# Proteome of human HEK293T cells treated with MG132 or MLN4924 with or without cysteine (1 to 113 of 2034)

HEK293T cells were cultured for 24 hours in complete or cysteine-free medium, each with vehicle (DMSO), the proteasome inhibitor MG132, or MLN4924 (pevonedistat). MLN4924 blocks the NEDD8-activating enzyme, which switches off cullin-RING ubiquitin ligases. The design asks which cysteine-dependent protein changes need proteasomal or cullin-RING activity.

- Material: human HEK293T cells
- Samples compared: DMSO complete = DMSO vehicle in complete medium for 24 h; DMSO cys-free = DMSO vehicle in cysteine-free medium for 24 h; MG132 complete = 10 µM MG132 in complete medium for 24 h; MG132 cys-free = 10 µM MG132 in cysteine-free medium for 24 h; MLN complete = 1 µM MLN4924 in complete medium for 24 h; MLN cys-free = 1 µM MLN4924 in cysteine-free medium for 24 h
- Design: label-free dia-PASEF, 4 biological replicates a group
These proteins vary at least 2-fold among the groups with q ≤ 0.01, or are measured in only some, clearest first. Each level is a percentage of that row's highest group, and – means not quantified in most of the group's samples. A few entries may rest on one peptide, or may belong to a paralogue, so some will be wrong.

- ZFAND2A, AN1-type zinc finger protein 2A [Q8N6M9] [DMSO complete = 1, DMSO cys-free = –, MG132 complete = 64, MG132 cys-free = 100, MLN complete = 4, MLN cys-free = 3]
- ATF3, Cyclic AMP-dependent transcription factor ATF-3 [P18847] [DMSO complete = 5, DMSO cys-free = 5, MG132 complete = 77, MG132 cys-free = 100, MLN complete = 10, MLN cys-free = 12]
- HMOX1, Heme oxygenase 1 [P09601] [DMSO complete = 4, DMSO cys-free = 3, MG132 complete = 41, MG132 cys-free = 100, MLN complete = 13, MLN cys-free = 21]
- EID1, EP300-interacting inhibitor of differentiation 1 [Q9Y6B2] [DMSO complete = 6, DMSO cys-free = 7, MG132 complete = 42, MG132 cys-free = 100, MLN complete = 37, MLN cys-free = 42]
- ID3, DNA-binding protein inhibitor ID-3 [Q02535] [DMSO complete = 5, DMSO cys-free = 4, MG132 complete = 31, MG132 cys-free = 100, MLN complete = 7, MLN cys-free = 5]
- TCEAL9, Transcription elongation factor A protein-like 9 [Q9UHQ7] [DMSO complete = 9, DMSO cys-free = 9, MG132 complete = 69, MG132 cys-free = 100, MLN complete = 4, MLN cys-free = 6]
- ZFAND5, AN1-type zinc finger protein 5 [O76080] [DMSO complete = 18, DMSO cys-free = 18, MG132 complete = 100, MG132 cys-free = 66, MLN complete = 9, MLN cys-free = 8]
- CDC25A, M-phase inducer phosphatase 1 [P30304] [DMSO complete = 4, DMSO cys-free = 4, MG132 complete = 31, MG132 cys-free = 100, MLN complete = 44, MLN cys-free = 47]
- XBP1, X-box-binding protein 1 [P17861] [DMSO complete = 19, DMSO cys-free = 11, MG132 complete = 71, MG132 cys-free = 100, MLN complete = 6, MLN cys-free = 16]
- JUN, Transcription factor Jun [P05412] [DMSO complete = 12, DMSO cys-free = 12, MG132 complete = 95, MG132 cys-free = 100, MLN complete = 26, MLN cys-free = 20]
- MCL1, Induced myeloid leukemia cell differentiation protein Mcl-1 [Q07820] [DMSO complete = 8, DMSO cys-free = 15, MG132 complete = 99, MG132 cys-free = 100, MLN complete = 15, MLN cys-free = 17]
- RNF187, E3 ubiquitin-protein ligase RNF187 [Q5TA31] [DMSO complete = 11, DMSO cys-free = 12, MG132 complete = 97, MG132 cys-free = 100, MLN complete = 53, MLN cys-free = 54]
- CHCHD10, Coiled-coil-helix-coiled-coil-helix domain-containing protein 10, mitochondrial [Q8WYQ3] [DMSO complete = 100, DMSO cys-free = 83, MG132 complete = 19, MG132 cys-free = 10, MLN complete = 49, MLN cys-free = 33]
- MRFAP1L1, MORF4 family-associated protein 1-like 1 [Q96HT8] [DMSO complete = 12, DMSO cys-free = 11, MG132 complete = 73, MG132 cys-free = 64, MLN complete = 99, MLN cys-free = 100]
- MRFAP1, MORF4 family-associated protein 1 [Q9Y605] [DMSO complete = 11, DMSO cys-free = 13, MG132 complete = 54, MG132 cys-free = 46, MLN complete = 100, MLN cys-free = 90]
- AMOT, Angiomotin [Q4VCS5] [DMSO complete = 98, DMSO cys-free = 85, MG132 complete = 100, MG132 cys-free = 71, MLN complete = 15, MLN cys-free = 16]
- OSER1, Oxidative stress-responsive serine-rich protein 1 [Q9NX31] [DMSO complete = 13, DMSO cys-free = 15, MG132 complete = 100, MG132 cys-free = 54, MLN complete = 18, MLN cys-free = 11]
- CDC6, Cell division control protein 6 homolog [Q99741] [DMSO complete = 14, DMSO cys-free = 11, MG132 complete = 60, MG132 cys-free = 100, MLN complete = 61, MLN cys-free = 53]
- ATF4, Cyclic AMP-dependent transcription factor ATF-4 [P18848] [DMSO complete = 8, DMSO cys-free = 10, MG132 complete = 20, MG132 cys-free = 100, MLN complete = 13, MLN cys-free = 35]
- MAP1LC3B2/MAP1LC3B, Microtubule-associated protein 1 light chain 3 beta 2 [A6NCE7] [DMSO complete = 12, DMSO cys-free = 13, MG132 complete = 63, MG132 cys-free = 100, MLN complete = 10, MLN cys-free = 15]
- NFE2L2, Nuclear factor erythroid 2-related factor 2 [Q16236] [DMSO complete = –, DMSO cys-free = 8, MG132 complete = 22, MG132 cys-free = 48, MLN complete = 63, MLN cys-free = 100]
- CDKN1B, Cyclin-dependent kinase inhibitor 1B [P46527] [DMSO complete = 12, DMSO cys-free = 14, MG132 complete = 16, MG132 cys-free = 54, MLN complete = 93, MLN cys-free = 100]
- APLP2, Amyloid beta precursor like protein 2 [Q06481] [DMSO complete = 14, DMSO cys-free = 17, MG132 complete = 83, MG132 cys-free = 100, MLN complete = 14, MLN cys-free = 18]
- AMOTL1, Angiomotin-like protein 1 [Q8IY63] [DMSO complete = 32, DMSO cys-free = 29, MG132 complete = 100, MG132 cys-free = 55, MLN complete = 16, MLN cys-free = 15]
- GADD45A, Growth arrest and DNA damage-inducible protein GADD45 alpha [P24522] [DMSO complete = –, DMSO cys-free = –, MG132 complete = 55, MG132 cys-free = 100, MLN complete = –, MLN cys-free = 5]
- CDKN1A, Cyclin-dependent kinase inhibitor 1 [P38936] [DMSO complete = 17, DMSO cys-free = 13, MG132 complete = 41, MG132 cys-free = 54, MLN complete = 100, MLN cys-free = 70]
- ID2, DNA-binding protein inhibitor ID-2 [Q02363] [DMSO complete = 10, DMSO cys-free = 7, MG132 complete = 33, MG132 cys-free = 100, MLN complete = 9, MLN cys-free = –]
- ID1, DNA-binding protein inhibitor ID-1 [P41134] [DMSO complete = 6, DMSO cys-free = 8, MG132 complete = 58, MG132 cys-free = 100, MLN complete = 13, MLN cys-free = 7]
- KIF20A, Kinesin-like protein KIF20A [O95235] [DMSO complete = 12, DMSO cys-free = 18, MG132 complete = 37, MG132 cys-free = 38, MLN complete = 100, MLN cys-free = 39]
- TROAP, Tastin [Q12815] [DMSO complete = 20, DMSO cys-free = 16, MG132 complete = 51, MG132 cys-free = 26, MLN complete = 100, MLN cys-free = 64]
- HSPA6, Heat shock 70 kDa protein 6 [P17066] [DMSO complete = 13, DMSO cys-free = 12, MG132 complete = 69, MG132 cys-free = 100, MLN complete = 13, MLN cys-free = 14]
- NBPF1, NBPF family member NBPF1 [Q3BBV0] [DMSO complete = 14, DMSO cys-free = 13, MG132 complete = 100, MG132 cys-free = 53, MLN complete = 19, MLN cys-free = 16]
- SESN2, Sestrin-2 [P58004] [DMSO complete = 14, DMSO cys-free = 27, MG132 complete = 76, MG132 cys-free = 100, MLN complete = 18, MLN cys-free = 41]
- CDKN2D, Cyclin-dependent kinase 4 inhibitor D [P55273] [DMSO complete = 14, DMSO cys-free = 18, MG132 complete = 100, MG132 cys-free = 96, MLN complete = 71, MLN cys-free = 67]
- APP, Amyloid-beta precursor protein [P05067] [DMSO complete = 25, DMSO cys-free = 33, MG132 complete = 93, MG132 cys-free = 100, MLN complete = 12, MLN cys-free = 18]
- KCTD20, BTB/POZ domain-containing protein KCTD20 [Q7Z5Y7] [DMSO complete = 15, DMSO cys-free = 17, MG132 complete = 66, MG132 cys-free = 62, MLN complete = 100, MLN cys-free = 86]
- NCOA4, Nuclear receptor coactivator 4 [Q13772] [DMSO complete = 9, DMSO cys-free = 11, MG132 complete = 100, MG132 cys-free = 87, MLN complete = 9, MLN cys-free = 14]
- CIB1, Calcium and integrin-binding protein 1 [Q99828] [DMSO complete = 9, DMSO cys-free = 12, MG132 complete = 48, MG132 cys-free = 100, MLN complete = 21, MLN cys-free = 19]
- MORF4L2, Mortality factor 4-like protein 2 [Q15014] [DMSO complete = 17, DMSO cys-free = 20, MG132 complete = 60, MG132 cys-free = 100, MLN complete = 63, MLN cys-free = 57]
- NUSAP1, Nucleolar and spindle-associated protein 1 [Q9BXS6] [DMSO complete = 19, DMSO cys-free = 21, MG132 complete = 65, MG132 cys-free = 60, MLN complete = 100, MLN cys-free = 98]
- GYG1, Glycogenin-1 [P46976] [DMSO complete = 32, DMSO cys-free = 27, MG132 complete = 18, MG132 cys-free = 10, MLN complete = 58, MLN cys-free = 100]
- BEX2, Protein BEX2 [Q9BXY8] [DMSO complete = –, DMSO cys-free = 7, MG132 complete = 100, MG132 cys-free = 76, MLN complete = 28, MLN cys-free = 47]
- AKIRIN2, Akirin-2 [Q53H80] [DMSO complete = 23, DMSO cys-free = 16, MG132 complete = 100, MG132 cys-free = 74, MLN complete = 18, MLN cys-free = 16]
- CHCHD2, Coiled-coil-helix-coiled-coil-helix domain-containing protein 2 [Q9Y6H1] [DMSO complete = 100, DMSO cys-free = 87, MG132 complete = 37, MG132 cys-free = 17, MLN complete = 68, MLN cys-free = 52]
- GNAS, Guanine nucleotide-binding protein G(s) subunit alpha isoforms XLas [Q5JWF2] [DMSO complete = 18, DMSO cys-free = 16, MG132 complete = 89, MG132 cys-free = 100, MLN complete = 19, MLN cys-free = 28]
- PMAIP1, Phorbol-12-myristate-13-acetate-induced protein 1 [Q13794] [DMSO complete = 6, DMSO cys-free = –, MG132 complete = 87, MG132 cys-free = 100, MLN complete = 9, MLN cys-free = 15]
- CTNNB1, Catenin beta-1 [P35222] [DMSO complete = 11, DMSO cys-free = 21, MG132 complete = 87, MG132 cys-free = 100, MLN complete = 86, MLN cys-free = 86]
- FBXO28, F-box only protein 28 [Q9NVF7] [DMSO complete = 16, DMSO cys-free = 21, MG132 complete = 42, MG132 cys-free = 59, MLN complete = 100, MLN cys-free = 60]
- STMN3, Stathmin-3 [Q9NZ72] [DMSO complete = 48, DMSO cys-free = 46, MG132 complete = 100, MG132 cys-free = 81, MLN complete = 20, MLN cys-free = 15]
- HSBP1, Heat shock factor-binding protein 1 [O75506] [DMSO complete = 21, DMSO cys-free = 21, MG132 complete = 29, MG132 cys-free = 30, MLN complete = 100, MLN cys-free = 89]
- WWTR1, WW domain-containing transcription regulator protein 1 [Q9GZV5] [DMSO complete = 18, DMSO cys-free = 21, MG132 complete = 78, MG132 cys-free = 68, MLN complete = 92, MLN cys-free = 100]
- SRXN1, Sulfiredoxin-1 [Q9BYN0] [DMSO complete = 22, DMSO cys-free = 19, MG132 complete = 26, MG132 cys-free = 24, MLN complete = 79, MLN cys-free = 100]
- NDFIP1, NEDD4 family-interacting protein 1 [Q9BT67] [DMSO complete = 10, DMSO cys-free = 11, MG132 complete = 93, MG132 cys-free = 100, MLN complete = 9, MLN cys-free = 10]
- MARCHF7, E3 ubiquitin-protein ligase MARCHF7 [Q9H992] [DMSO complete = 24, DMSO cys-free = 23, MG132 complete = 100, MG132 cys-free = 72, MLN complete = 19, MLN cys-free = 19]
- CDT1, DNA replication factor Cdt1 [Q9H211] [DMSO complete = 13, DMSO cys-free = –, MG132 complete = 37, MG132 cys-free = 87, MLN complete = 100, MLN cys-free = 71]
- POMP, Proteasome maturation protein [Q9Y244] [DMSO complete = 27, DMSO cys-free = 19, MG132 complete = 74, MG132 cys-free = 100, MLN complete = 28, MLN cys-free = 24]
- ATF6, Cyclic AMP-dependent transcription factor ATF-6 alpha [P18850] [DMSO complete = 26, DMSO cys-free = 16, MG132 complete = 100, MG132 cys-free = 92, MLN complete = 14, MLN cys-free = 14]
- CRYAB, Alpha-crystallin B chain [P02511] [DMSO complete = –, DMSO cys-free = –, MG132 complete = 6, MG132 cys-free = 100, MLN complete = –, MLN cys-free = –]
- IER5, Immediate early response gene 5 protein [Q5VY09] [DMSO complete = 5, DMSO cys-free = –, MG132 complete = 37, MG132 cys-free = 100, MLN complete = –, MLN cys-free = –]
- OBI1, ORC ubiquitin ligase 1 [Q5W0B1] [DMSO complete = 65, DMSO cys-free = 64, MG132 complete = 100, MG132 cys-free = 61, MLN complete = 33, MLN cys-free = 22]
- CDCA4, Cell division cycle-associated protein 4 [Q9BXL8] [DMSO complete = 17, DMSO cys-free = 17, MG132 complete = 91, MG132 cys-free = 100, MLN complete = 24, MLN cys-free = 23]
- HERPUD1, Homocysteine-responsive endoplasmic reticulum-resident ubiquitin-like domain member 1 protein [Q15011] [DMSO complete = 20, DMSO cys-free = 16, MG132 complete = 100, MG132 cys-free = 75, MLN complete = 11, MLN cys-free = 17]
- SNX33, Sorting nexin-33 [Q8WV41] [DMSO complete = 100, DMSO cys-free = 94, MG132 complete = 26, MG132 cys-free = 13, MLN complete = 84, MLN cys-free = 58]
- MAFF, Transcription factor MafF [Q9ULX9] [DMSO complete = 14, DMSO cys-free = 15, MG132 complete = 86, MG132 cys-free = 100, MLN complete = 48, MLN cys-free = 37]
- MAFG, Transcription factor MafG [O15525] [DMSO complete = 26, DMSO cys-free = 23, MG132 complete = 66, MG132 cys-free = 88, MLN complete = 100, MLN cys-free = 96]
- TCEAL8, Transcription elongation factor A protein-like 8 [Q8IYN2] [DMSO complete = 27, DMSO cys-free = 22, MG132 complete = 46, MG132 cys-free = 100, MLN complete = 80, MLN cys-free = 88]
- SDC2, Syndecan-2 [P34741] [DMSO complete = 95, DMSO cys-free = 100, MG132 complete = 21, MG132 cys-free = 22, MLN complete = 56, MLN cys-free = 45]
- PPP1R15A, Protein phosphatase 1 regulatory subunit 15A [O75807] [DMSO complete = –, DMSO cys-free = –, MG132 complete = 61, MG132 cys-free = 100, MLN complete = 9, MLN cys-free = 11]
- BLZF1, Golgin-45 [Q9H2G9] [DMSO complete = 22, DMSO cys-free = 19, MG132 complete = 100, MG132 cys-free = 90, MLN complete = 23, MLN cys-free = 19]
- CDCA3, Cell division cycle-associated protein 3 [Q99618] [DMSO complete = 26, DMSO cys-free = 25, MG132 complete = 41, MG132 cys-free = 41, MLN complete = 100, MLN cys-free = 94]
- APOE, Apolipoprotein E [P02649] [DMSO complete = 8, DMSO cys-free = 10, MG132 complete = 19, MG132 cys-free = 100, MLN complete = 10, MLN cys-free = 6]
- SELENOS, Selenoprotein S [Q9BQE4] [DMSO complete = 17, DMSO cys-free = 14, MG132 complete = 88, MG132 cys-free = 100, MLN complete = 80, MLN cys-free = 68]
- ZNF394, Zinc finger protein 394 [Q53GI3] [DMSO complete = 13, DMSO cys-free = –, MG132 complete = 56, MG132 cys-free = 100, MLN complete = 81, MLN cys-free = 66]
- DNAJB1, DnaJ homolog subfamily B member 1 [P25685] [DMSO complete = 25, DMSO cys-free = 24, MG132 complete = 66, MG132 cys-free = 100, MLN complete = 28, MLN cys-free = 26]
- TRIM44, Tripartite motif-containing protein 44 [Q96DX7] [DMSO complete = 19, DMSO cys-free = 23, MG132 complete = 100, MG132 cys-free = 66, MLN complete = 71, MLN cys-free = 83]
- RNF4, E3 ubiquitin-protein ligase RNF4 [P78317] [DMSO complete = 21, DMSO cys-free = 20, MG132 complete = 100, MG132 cys-free = 85, MLN complete = 27, MLN cys-free = 22]
- RBM23, Probable RNA-binding protein 23 [Q86U06] [DMSO complete = 13, DMSO cys-free = 17, MG132 complete = 61, MG132 cys-free = 100, MLN complete = 22, MLN cys-free = 16]
- VDAC1, Non-selective voltage-gated ion channel VDAC1 [P21796] [DMSO complete = 31, DMSO cys-free = 26, MG132 complete = 25, MG132 cys-free = 27, MLN complete = 83, MLN cys-free = 100]
- HSPA1A/HSPA1B, Heat shock 70 kDa protein 1A [P0DMV8] [DMSO complete = 21, DMSO cys-free = 27, MG132 complete = 97, MG132 cys-free = 100, MLN complete = 16, MLN cys-free = 18]
- PPRC1, Peroxisome proliferator-activated receptor gamma coactivator-related protein 1 [Q5VV67] [DMSO complete = 21, DMSO cys-free = 26, MG132 complete = 93, MG132 cys-free = 100, MLN complete = 45, MLN cys-free = 44]
- RNF216, E3 ubiquitin-protein ligase RNF216 [Q9NWF9] [DMSO complete = 26, DMSO cys-free = 20, MG132 complete = 100, MG132 cys-free = 46, MLN complete = 27, MLN cys-free = 14]
- FBXO7, F-box only protein 7 [Q9Y3I1] [DMSO complete = 100, DMSO cys-free = 94, MG132 complete = 25, MG132 cys-free = 21, MLN complete = 69, MLN cys-free = 71]
- AMD1, S-adenosylmethionine decarboxylase proenzyme [P17707] [DMSO complete = 20, DMSO cys-free = 28, MG132 complete = 100, MG132 cys-free = 83, MLN complete = 31, MLN cys-free = 26]
- SCNM1, Sodium channel modifier 1 [Q9BWG6] [DMSO complete = 30, DMSO cys-free = 23, MG132 complete = 100, MG132 cys-free = 84, MLN complete = 57, MLN cys-free = 46]
- TRIM11, E3 ubiquitin-protein ligase TRIM11 [Q96F44] [DMSO complete = 18, DMSO cys-free = 27, MG132 complete = 100, MG132 cys-free = 97, MLN complete = 38, MLN cys-free = 42]
- S100P, Protein S100-P [P25815] [DMSO complete = –, DMSO cys-free = 12, MG132 complete = 8, MG132 cys-free = 22, MLN complete = –, MLN cys-free = 100]
- RAB18, Ras-related protein Rab-18 [Q9NP72] [DMSO complete = 18, DMSO cys-free = 21, MG132 complete = 90, MG132 cys-free = 100, MLN complete = 26, MLN cys-free = 32]
- HSPA1L, Heat shock 70 kDa protein 1-like [P34931] [DMSO complete = 17, DMSO cys-free = 30, MG132 complete = 100, MG132 cys-free = 93, MLN complete = 15, MLN cys-free = 17]
- BEX5, Protein BEX5 [Q5H9J7] [DMSO complete = 12, DMSO cys-free = 19, MG132 complete = 100, MG132 cys-free = 95, MLN complete = –, MLN cys-free = 35]
- FOSL2, Fos-related antigen 2 [P15408] [DMSO complete = –, DMSO cys-free = –, MG132 complete = 55, MG132 cys-free = 100, MLN complete = 15, MLN cys-free = 13]
- AKIRIN1, Akirin-1 [Q9H9L7] [DMSO complete = –, DMSO cys-free = –, MG132 complete = 88, MG132 cys-free = 100, MLN complete = 12, MLN cys-free = 18]
- MORF4L1, Mortality factor 4-like protein 1 [Q9UBU8] [DMSO complete = 22, DMSO cys-free = 16, MG132 complete = 65, MG132 cys-free = 80, MLN complete = 100, MLN cys-free = 82]
- IRS4, Insulin receptor substrate 4 [O14654] [DMSO complete = 100, DMSO cys-free = 92, MG132 complete = 40, MG132 cys-free = 28, MLN complete = 68, MLN cys-free = 63]
- GCLM, Glutamate--cysteine ligase regulatory subunit [P48507] [DMSO complete = 24, DMSO cys-free = 26, MG132 complete = 47, MG132 cys-free = 61, MLN complete = 79, MLN cys-free = 100]
- KCTD5, BTB/POZ domain-containing protein KCTD5 [Q9NXV2] [DMSO complete = 23, DMSO cys-free = 21, MG132 complete = 64, MG132 cys-free = 63, MLN complete = 100, MLN cys-free = 65]
- PCMTD2, Protein-L-isoaspartate O-methyltransferase domain-containing protein 2 [Q9NV79] [DMSO complete = 30, DMSO cys-free = 19, MG132 complete = –, MG132 cys-free = 11, MLN complete = 100, MLN cys-free = 83]
- MSRB2, Methionine-R-sulfoxide reductase B2, mitochondrial [Q9Y3D2] [DMSO complete = 100, DMSO cys-free = 99, MG132 complete = 32, MG132 cys-free = 25, MLN complete = 30, MLN cys-free = 43]
- IP6K2, Inositol hexakisphosphate kinase 2 [Q9UHH9] [DMSO complete = –, DMSO cys-free = –, MG132 complete = 79, MG132 cys-free = 100, MLN complete = 13, MLN cys-free = 11]
- UBE2S, Ubiquitin-conjugating enzyme E2 S [Q16763] [DMSO complete = 22, DMSO cys-free = 23, MG132 complete = 85, MG132 cys-free = 100, MLN complete = 45, MLN cys-free = 30]
- SDHAF4, Succinate dehydrogenase assembly factor 4, mitochondrial [Q5VUM1] [DMSO complete = 100, DMSO cys-free = 67, MG132 complete = 24, MG132 cys-free = 22, MLN complete = 26, MLN cys-free = 28]
- HLA-A, HLA class I histocompatibility antigen, A alpha chain [P04439] [DMSO complete = 22, DMSO cys-free = 24, MG132 complete = 73, MG132 cys-free = 100, MLN complete = 24, MLN cys-free = 30]
- SHKBP1, SH3KBP1-binding protein 1 [Q8TBC3] [DMSO complete = 19, DMSO cys-free = 25, MG132 complete = 14, MG132 cys-free = 12, MLN complete = 81, MLN cys-free = 100]
- TUFT1, Tuftelin [Q9NNX1] [DMSO complete = 26, DMSO cys-free = 28, MG132 complete = 100, MG132 cys-free = 77, MLN complete = 38, MLN cys-free = 44]
- AURKA, Aurora kinase A [O14965] [DMSO complete = 28, DMSO cys-free = 26, MG132 complete = 74, MG132 cys-free = 47, MLN complete = 100, MLN cys-free = 63]
- CLU, Clusterin [P10909] [DMSO complete = –, DMSO cys-free = –, MG132 complete = 51, MG132 cys-free = 100, MLN complete = 14, MLN cys-free = 10]
- NFE2L1, Endoplasmic reticulum membrane sensor NFE2L1 [Q14494] [DMSO complete = –, DMSO cys-free = 15, MG132 complete = 100, MG132 cys-free = 49, MLN complete = 15, MLN cys-free = 18]
- FBXO5, F-box only protein 5 [Q9UKT4] [DMSO complete = 30, DMSO cys-free = 26, MG132 complete = 100, MG132 cys-free = 77, MLN complete = 50, MLN cys-free = 33]
- TMBIM6, Bax inhibitor 1 [P55061] [DMSO complete = –, DMSO cys-free = –, MG132 complete = 75, MG132 cys-free = 100, MLN complete = 13, MLN cys-free = 24]
- RBIS, Ribosomal biogenesis factor [Q8N0T1] [DMSO complete = 26, DMSO cys-free = 26, MG132 complete = 72, MG132 cys-free = 100, MLN complete = 28, MLN cys-free = 28]
- GATA2, Endothelial transcription factor GATA-2 [P23769] [DMSO complete = 20, DMSO cys-free = 23, MG132 complete = 62, MG132 cys-free = 100, MLN complete = 37, MLN cys-free = 31]
- ZNF282, Zinc finger protein 282 [Q9UDV7] [DMSO complete = 23, DMSO cys-free = 19, MG132 complete = 95, MG132 cys-free = 100, MLN complete = 26, MLN cys-free = 21]
- RASEF, Ras and EF-hand domain-containing protein [Q8IZ41] [DMSO complete = 31, DMSO cys-free = 29, MG132 complete = 76, MG132 cys-free = 100, MLN complete = 88, MLN cys-free = 89]
- ITGB3BP, Centromere protein R [Q13352] [DMSO complete = 32, DMSO cys-free = 22, MG132 complete = 69, MG132 cys-free = 100, MLN complete = 33, MLN cys-free = 30]

MG132 induces a proteotoxic stress programme: ZFAND2A, HSPA6, HMOX1, ATF3 and ATF4 all peak with MG132, most strongly without cysteine. MLN4924 stabilises known cullin-RING substrates, including the CDK inhibitors p27 (CDKN1B) and p21 (CDKN1A) and NRF2 (NFE2L2). A day of proteasome inhibition is toxic, so part of the change reflects general cell stress rather than direct substrates.